## Carbonate-resistant membrane proteins across eight adult mouse organs [1-178 of 1788]

Total membranes were prepared from snap-frozen forebrain, urinary bladder, heart, intestine, kidney, lung, skeletal muscle and spleen of adult mice. They were then washed with sodium carbonate at pH 11, which strips most peripheral and soluble proteins and leaves mainly integral membrane proteins. Proteins were identified by gel-lane LC-MS/MS and compared by label-free MS1 intensity. The work focused on calcium transporters: the plasma-membrane calcium pumps (PMCA1-4, which need neuroplastin or basigin to reach the cell surface), the sodium-calcium exchangers (NCX) and the reticulum pumps (SERCA). Contrary to the usual view of PMCAs as slow pumps, the study found that PMCA2-neuroplastin complexes cycle at more than 5000 times per second, and that PMCAs are the most abundant calcium-clearing transporters in brain.

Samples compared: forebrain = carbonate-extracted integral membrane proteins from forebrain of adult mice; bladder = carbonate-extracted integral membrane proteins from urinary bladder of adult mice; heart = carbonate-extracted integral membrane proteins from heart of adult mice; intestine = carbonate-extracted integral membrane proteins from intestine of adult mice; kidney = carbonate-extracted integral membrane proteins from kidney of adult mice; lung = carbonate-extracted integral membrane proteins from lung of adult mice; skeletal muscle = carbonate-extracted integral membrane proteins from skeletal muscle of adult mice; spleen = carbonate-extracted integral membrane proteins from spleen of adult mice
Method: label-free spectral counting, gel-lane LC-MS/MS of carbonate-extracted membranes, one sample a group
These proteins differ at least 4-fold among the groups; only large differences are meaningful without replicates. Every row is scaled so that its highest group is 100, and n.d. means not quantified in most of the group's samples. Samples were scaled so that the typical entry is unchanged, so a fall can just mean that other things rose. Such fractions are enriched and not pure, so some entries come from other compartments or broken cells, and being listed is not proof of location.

gene,protein,forebrain,bladder,heart,intestine,kidney,lung,skeletal muscle,spleen
Atp2a1,Sarcoplasmic/endoplasmic reticulum calcium ATPase 1,<1,2,4,<1,<1,<1,100,<1
Ttn,Titin,<1,<1,8,<1,<1,<1,100,<1
Myh4,Myosin-4,n.d.,2,8,<1,n.d.,<1,100,<1
Slc25a4,ADP/ATP translocase 1,30,16,100,15,25,12,73,15
Neb,Nebulin,<1,<1,<1,n.d.,n.d.,<1,100,n.d.
Ryr1,Ryanodine receptor 1,n.d.,n.d.,3,n.d.,n.d.,n.d.,100,n.d.
Atp1a1,Sodium/potassium-transporting ATPase subunit alpha-1,81,16,37,77,100,15,24,15
Atp2a2,Sarcoplasmic/endoplasmic reticulum calcium ATPase 2,17,20,100,16,14,11,14,10
Nnt,"NAD(P) transhydrogenase, mitochondrial",11,15,100,16,30,15,21,22
Lrp2,Low-density lipoprotein receptor-related protein 2,n.d.,n.d.,n.d.,n.d.,100,<1,n.d.,<1
Atp1a3,Sodium/potassium-transporting ATPase subunit alpha-3,100,<1,1,<1,n.d.,<1,3,2
Sptan1,"Spectrin alpha chain, non-erythrocytic 1",100,36,48,20,51,58,21,22
Myh11,Myosin-11,<1,100,<1,32,<1,9,<1,3
Ckmt2,"Creatine kinase S-type, mitochondrial",1,1,100,<1,<1,3,57,n.d.
Vdac1,Non-selective voltage-gated ion channel VDAC1,62,23,86,21,56,16,100,22
Myh6,Myosin-6,n.d.,n.d.,100,n.d.,n.d.,3,7,n.d.
Uqcrc1,"Cytochrome b-c1 complex subunit 1, mitochondrial",27,15,100,20,32,13,53,13
Ndufs1,"NADH-ubiquinone oxidoreductase 75 kDa subunit, mitochondrial",32,20,100,25,41,17,56,25
Mgam,"Sucrase-isomaltase, intestinal",n.d.,n.d.,n.d.,100,24,n.d.,n.d.,n.d.
Sptbn1,"Spectrin beta chain, non-erythrocytic 1",100,44,61,29,59,68,23,27
Anpep,Aminopeptidase N,<1,16,12,100,66,15,20,19
Slc27a2,Long-chain fatty acid transport protein 2,n.d.,<1,n.d.,23,100,n.d.,n.d.,n.d.
Myh9,Myosin-9,3,53,19,38,52,98,15,100
Flna,Filamin-A,n.d.,100,51,35,10,46,7,78
Ndufs2,"NADH dehydrogenase [ubiquinone] iron-sulfur protein 2, mitochondrial",29,17,100,21,41,11,56,22
Slc25a3,Solute carrier family 25 member 3,41,25,100,35,47,27,69,28
Col6a3,Collagen alpha-3(VI) chain,n.d.,100,48,45,17,42,92,56
Plec,Plectin,67,54,27,39,2,35,100,32
Ryr2,Ryanodine receptor 2,1,<1,100,<1,<1,<1,<1,<1
Uqcrc2,"Cytochrome b-c1 complex subunit 2, mitochondrial",26,16,100,22,37,14,55,13
Atp5pb,"ATP synthase peripheral stalk subunit b, mitochondrial",29,17,100,28,39,16,54,26
Spta1,"Spectrin alpha chain, erythrocytic 1",n.d.,n.d.,100,n.d.,<1,75,4,77
Cpt1b,"Carnitine O-palmitoyltransferase 1, muscle isoform",<1,3,100,2,16,3,65,1
Atp5f1b,"ATP synthase F(1) complex catalytic subunit beta, mitochondrial",76,39,84,25,41,33,100,23
Acsl1,Long-chain-fatty-acid--CoA ligase 1,16,24,100,30,35,28,56,15
Des,Desmin,n.d.,100,40,26,n.d.,6,37,24
Gapdh,Glyceraldehyde-3-phosphate dehydrogenase,50,42,48,20,17,23,100,20
Mtco2,Cytochrome c oxidase subunit 2,20,11,100,18,34,11,37,21
Slc4a1,Band 3 anion transport protein,7,14,100,17,27,59,39,58
Acta2,"Actin, aortic smooth muscle",2,75,33,16,5,9,100,13
Ank1,Ankyrin-1,3,<1,100,n.d.,8,68,18,66
Acaa2,"3-ketoacyl-CoA thiolase, mitochondrial",14,29,100,24,22,25,33,18
Slc25a5,ADP/ATP translocase 2,31,34,36,71,100,45,12,64
Prx,Periaxin,n.d.,n.d.,<1,n.d.,<1,48,100,n.d.
Etfdh,"Electron transfer flavoprotein-ubiquinone oxidoreductase, mitochondrial",18,20,100,18,41,20,41,13
Actn3,Alpha-actinin-3,4,7,8,3,4,4,100,5
Sptb,"Spectrin beta chain, erythrocytic",4,<1,100,n.d.,<1,80,27,77
Dmd,Dystrophin,n.d.,26,69,3,n.d.,3,100,<1
Cacna1s,Voltage-dependent L-type calcium channel subunit alpha-1S,1,n.d.,2,n.d.,n.d.,n.d.,100,n.d.
Cyp4b1,Cytochrome P450 4B1,n.d.,<1,12,31,100,43,<1,12
Myof,Myoferlin,n.d.,100,11,23,15,61,22,35
Atp2b2,Plasma membrane calcium-transporting ATPase 2,100,7,7,11,9,9,9,8
Cyp2f2,Cytochrome P450 2F2,n.d.,14,27,n.d.,n.d.,100,4,n.d.
Pygm,"Glycogen phosphorylase, muscle form",5,7,26,1,<1,5,100,3
Slc1a2,Excitatory amino acid transporter 2,100,n.d.,n.d.,n.d.,n.d.,n.d.,n.d.,<1
Ogdh,2-oxoglutarate dehydrogenase complex component E1,56,49,63,20,36,34,100,17
Hk1,Hexokinase-1,100,39,66,18,35,34,5,36
Acsl5,Long-chain-fatty-acid--CoA ligase 5,6,14,11,100,10,27,n.d.,13
Myh14,Myosin-14,6,4,<1,63,8,100,n.d.,n.d.
Cubn,Cubilin,n.d.,n.d.,n.d.,12,100,n.d.,n.d.,n.d.
Cltc,Clathrin heavy chain 1,100,60,19,30,72,56,30,43
Opa1,"Dynamin-like GTPase OPA1, mitochondrial",71,27,100,19,54,29,52,31
Ncam1,Neural cell adhesion molecule 1,100,14,<1,9,<1,<1,4,5
Ahnak,AHNAK nucleoprotein,n.d.,57,3,<1,n.d.,100,26,23
Gnao1,Guanine nucleotide-binding protein G(o) subunit alpha,100,16,11,12,3,12,5,5
Atp1a2,Sodium/potassium-transporting ATPase subunit alpha-2,100,5,35,2,n.d.,4,85,n.d.
Pdzk1,Na(+)/H(+) exchange regulatory cofactor NHE-RF3,n.d.,n.d.,n.d.,11,100,n.d.,n.d.,n.d.
Mybpc2,"Myosin-binding protein C, fast-type",n.d.,<1,n.d.,n.d.,n.d.,n.d.,100,<1
Cacna2d1,Voltage-dependent calcium channel subunit alpha-2/delta-1,43,26,26,5,1,11,100,11
Myh1,Myosin-1,n.d.,n.d.,2,n.d.,n.d.,n.d.,100,n.d.
Tln1,Talin-1,5,100,20,14,11,80,11,73
Uqcrfs1,"Cytochrome b-c1 complex subunit Rieske, mitochondrial",25,12,100,18,29,13,52,7
Cox4i1,"Cytochrome c oxidase subunit 4 isoform 1, mitochondrial",29,20,100,23,36,21,48,23
Syt1,Synaptotagmin-1,100,1,n.d.,<1,n.d.,n.d.,n.d.,n.d.
Nsf,Vesicle-fusing ATPase,100,10,3,10,12,14,5,15
Cnp,"2',3'-cyclic-nucleotide 3'-phosphodiesterase",100,10,1,3,n.d.,12,23,26
Myom1,Myomesin-1,n.d.,n.d.,20,n.d.,n.d.,n.d.,100,n.d.
Ndufv1,"NADH dehydrogenase [ubiquinone] flavoprotein 1, mitochondrial",42,33,100,36,49,19,81,34
Srl,Sarcalumenin,n.d.,n.d.,69,n.d.,n.d.,<1,100,n.d.
Hadha,"Trifunctional enzyme subunit alpha, mitochondrial",17,42,100,27,23,32,71,34
Krt8,"Keratin, type II cytoskeletal 8",n.d.,76,4,100,2,30,2,46
Ckm,Creatine kinase M-type,<1,11,23,n.d.,n.d.,<1,100,n.d.
Synm,Synemin,n.d.,100,n.d.,5,n.d.,<1,12,<1
Fn1,Fibronectin,n.d.,100,16,16,3,40,7,29
Pfkm,"ATP-dependent 6-phosphofructokinase, muscle type",39,14,38,1,2,3,100,<1
Acadvl,"Very long-chain specific acyl-CoA dehydrogenase, mitochondrial",4,24,100,14,27,25,68,21
Dync1h1,Cytoplasmic dynein 1 heavy chain 1,100,34,1,59,28,24,4,46
Sptbn2,Spectrin beta chain,100,n.d.,n.d.,n.d.,2,n.d.,n.d.,n.d.
Aldoa,Fructose-bisphosphate aldolase A,60,26,42,10,13,23,100,14
Flnc,Filamin-C,n.d.,100,13,<1,<1,n.d.,79,<1
Cyc1,"Cytochrome c1, heme protein, mitochondrial",33,23,100,35,41,22,70,29
Ndufa9,"NADH dehydrogenase [ubiquinone] 1 alpha subcomplex subunit 9, mitochondrial",47,30,100,32,48,20,67,32
Mpz,Myelin protein P0,n.d.,7,12,n.d.,n.d.,6,100,n.d.
Cox5b,"Cytochrome c oxidase subunit 5B, mitochondrial",25,17,100,25,40,13,41,23
Camk2a,Calcium/calmodulin-dependent protein kinase type II subunit alpha,100,4,8,<1,n.d.,1,27,2
Fmo5,Flavin-containing monooxygenase 5,n.d.,100,2,58,36,12,3,9
Ndufa10,"NADH dehydrogenase [ubiquinone] 1 alpha subcomplex subunit 10, mitochondrial",47,25,100,21,43,16,68,25
Aco2,"Aconitate hydratase, mitochondrial",76,31,65,16,30,19,100,14
Enpep,Glutamyl aminopeptidase,n.d.,9,8,100,79,39,13,6
Dysf,Dysferlin,<1,15,46,8,13,6,100,20
Syngap1,Ras/Rap GTPase-activating protein SynGAP,100,n.d.,n.d.,n.d.,n.d.,<1,n.d.,<1
Hk2,Hexokinase-2,n.d.,7,100,5,3,18,22,5
Lama2,Laminin subunit alpha-2,n.d.,18,26,n.d.,<1,<1,100,n.d.
Hadhb,"Trifunctional enzyme subunit beta, mitochondrial",9,35,100,19,21,15,59,31
Stxbp1,Syntaxin-binding protein 1,100,3,n.d.,n.d.,<1,6,1,n.d.
Atp6v1a,V-type proton ATPase catalytic subunit A,76,11,5,25,100,24,10,28
Slc25a13,"Electrogenic aspartate/glutamate antiporter SLC25A13, mitochondrial",1,14,100,21,62,31,n.d.,26
Alb,Albumin,12,47,78,14,50,100,70,21
Maoa,Amine oxidase [flavin-containing] A,27,32,20,100,20,41,25,28
Dsp,Desmoplakin,n.d.,15,32,100,n.d.,3,n.d.,n.d.
Atp5pd,"ATP synthase peripheral stalk subunit d, mitochondrial",37,24,100,32,38,18,51,29
Myo1a,Unconventional myosin-Ia,n.d.,n.d.,n.d.,100,n.d.,2,n.d.,n.d.
Vim,Vimentin,13,79,33,36,<1,66,68,100
Pkm,Pyruvate kinase PKM,67,53,33,27,18,41,100,38
Hbb-bs,Beta-globin,18,21,100,18,30,98,33,46
Ank2,Ankyrin-2,100,2,6,<1,6,<1,1,n.d.
Myo6,Unconventional myosin-VI,11,n.d.,n.d.,38,100,12,n.d.,8
Aifm1,"Apoptosis-inducing factor 1, mitochondrial",30,31,100,25,73,31,65,25
Mep1a,Meprin A subunit alpha,n.d.,n.d.,n.d.,21,100,n.d.,n.d.,n.d.
Msn,Moesin,16,28,41,15,80,100,30,48
Sdha,"Succinate dehydrogenase [ubiquinone] flavoprotein subunit, mitochondrial",55,39,100,24,49,27,85,24
Ndufs3,"NADH dehydrogenase [ubiquinone] iron-sulfur protein 3, mitochondrial",38,23,100,27,45,17,58,20
Ppp1r3a,Protein phosphatase 1 regulatory subunit 3A,n.d.,n.d.,13,n.d.,n.d.,n.d.,100,n.d.
Atp2b1,Plasma membrane calcium-transporting ATPase 1,100,28,19,30,25,34,25,24
Ptprc,Receptor-type tyrosine-protein phosphatase C,n.d.,3,6,35,<1,41,6,100
Dnm1,Dynamin-1,100,5,n.d.,<1,<1,3,n.d.,4
Atp6v0a1,V-type proton ATPase 116 kDa subunit a 1,100,15,13,17,35,22,12,26
Ndufb9,NADH dehydrogenase [ubiquinone] 1 beta subcomplex subunit 9,34,12,100,30,37,11,65,26
Ndufa13,NADH dehydrogenase [ubiquinone] 1 alpha subcomplex subunit 13,24,11,100,20,31,10,56,22
Atp1b1,Sodium/potassium-transporting ATPase subunit beta-1,100,10,52,69,82,14,36,10
Eno3,Beta-enolase,11,10,42,5,7,5,100,4
Casq1,Calsequestrin-1,n.d.,<1,n.d.,n.d.,n.d.,n.d.,100,n.d.
Abcd3,ATP-binding cassette sub-family D member 3,32,55,52,100,92,59,14,30
Speg,Striated muscle-specific serine/threonine-protein kinase,n.d.,n.d.,51,n.d.,1,<1,100,n.d.
Ugt1a7,UDP-glucuronosyltransferase 1A7,n.d.,56,3,88,100,25,8,14
Epb41l3,Band 4.1-like protein 3,100,5,11,60,22,14,16,44
Slc27a4,Long-chain fatty acid transport protein 4,29,23,5,100,15,14,3,5
Atp11a,Phospholipid-transporting ATPase IH,n.d.,20,n.d.,1,100,29,n.d.,7
Cox6c,Cytochrome c oxidase subunit 6C,27,15,100,21,33,13,54,22
Dlg4,Disks large homolog 4,100,2,n.d.,2,n.d.,3,n.d.,2
Uqcrb,Cytochrome b-c1 complex subunit 7,42,21,100,38,47,20,78,17
Trdn,Triadin,1,n.d.,5,1,n.d.,n.d.,100,<1
Slc25a20,Mitochondrial carnitine/acylcarnitine carrier protein,13,29,100,29,33,25,56,22
Snap25,Synaptosomal-associated protein 25,100,1,n.d.,2,1,n.d.,n.d.,<1
Acat1,"Acetyl-CoA acetyltransferase, mitochondrial",54,31,100,8,21,22,65,24
Plp1,Myelin proteolipid protein,100,1,2,n.d.,n.d.,n.d.,10,3
Ace,Angiotensin-converting enzyme,1,2,15,100,82,83,36,n.d.
Ehd2,EH domain-containing protein 2,1,78,86,49,11,100,94,17
Hspg2,Basement membrane-specific heparan sulfate proteoglycan core protein,n.d.,100,37,12,30,74,45,39
Col6a1,Collagen alpha-1(VI) chain,3,100,45,44,13,37,99,54
Slc12a5,Solute carrier family 12 member 5,100,3,n.d.,4,3,2,n.d.,5
Mme,Neprilysin,1,2,n.d.,100,70,32,11,15
Letm1,Mitochondrial proton/calcium exchanger protein,66,39,100,54,72,47,81,24
Fmo2,Dimethylaniline monooxygenase [N-oxide-forming] 2,n.d.,49,24,25,54,100,9,5
Cyp3a13,Cytochrome P450 3A13,n.d.,n.d.,n.d.,100,n.d.,3,n.d.,1
Siglec1,Sialoadhesin,n.d.,18,n.d.,n.d.,n.d.,22,7,100
Ndufa12,NADH dehydrogenase [ubiquinone] 1 alpha subcomplex subunit 12,22,20,100,19,33,8,54,20
Myo5a,Unconventional myosin-Va,100,6,n.d.,1,3,<1,n.d.,n.d.
Hkdc1,Hexokinase HKDC1,1,n.d.,n.d.,100,1,<1,n.d.,1
Itpr1,"Inositol 1,4,5-trisphosphate-gated calcium channel ITPR1",100,86,2,26,88,17,n.d.,45
Dnajc13,DnaJ heat shock protein family (Hsp40) member C13,n.d.,1,n.d.,39,100,8,n.d.,38
Actn1,Alpha-actinin-1,40,100,11,12,19,48,18,64
Dpysl2,Dihydropyrimidinase-related protein 2,100,17,5,1,n.d.,54,9,15
Lamb2,Laminin subunit beta-2,3,100,36,4,5,99,86,10
Cpt2,"Carnitine O-palmitoyltransferase 2, mitochondrial",1,23,100,11,39,16,60,18
Cps1,"Carbamoyl-phosphate synthase [ammonia], mitochondrial",n.d.,n.d.,n.d.,100,n.d.,n.d.,n.d.,7
Sgpl1,Sphingosine-1-phosphate lyase 1,13,62,13,100,24,27,13,30
Nfasc,Neurofascin,100,n.d.,n.d.,n.d.,n.d.,n.d.,n.d.,1
Acsl6,Long-chain-fatty-acid--CoA ligase 6,100,n.d.,18,n.d.,n.d.,n.d.,41,n.d.
Mbp,Myelin basic protein,100,1,11,n.d.,n.d.,6,53,1
Myo1c,Unconventional myosin-Ic,n.d.,70,31,10,75,100,42,31
Ezr,Ezrin,23,28,26,34,100,46,n.d.,14
Atp6v1b2,"V-type proton ATPase subunit B, brain isoform",69,2,2,16,100,10,2,24
Slc12a1,Solute carrier family 12 member 1,n.d.,1,n.d.,n.d.,100,n.d.,n.d.,n.d.
Ggt1,Glutathione hydrolase 1 proenzyme,n.d.,n.d.,n.d.,28,100,n.d.,n.d.,14
Hspd1,"60 kDa heat shock protein, mitochondrial",100,57,48,12,41,38,77,16
Ndufv2,"NADH dehydrogenase [ubiquinone] flavoprotein 2, mitochondrial",35,15,100,27,35,4,60,23
Abcb1a,ATP-dependent translocase ABCB1,8,13,20,100,20,37,8,40

Each organ's hallmark proteins peak where expected. The fast-muscle SERCA1 (Atp2a1), Ryr1, Myh4 and nebulin peak in skeletal muscle; Ryr2, Myh6 and SERCA2 (Atp2a2) in heart; Atp1a3 and the BK channel Kcnma1 in forebrain; megalin (Lrp2) and Slc27a2 in kidney; sucrase-isomaltase and Slc26a3 in intestine; and smooth-muscle myosin Myh11 in bladder. Carbonate extraction is incomplete, so abundant sarcomeric and cytoskeletal proteins such as titin, myosins and spectrins remain.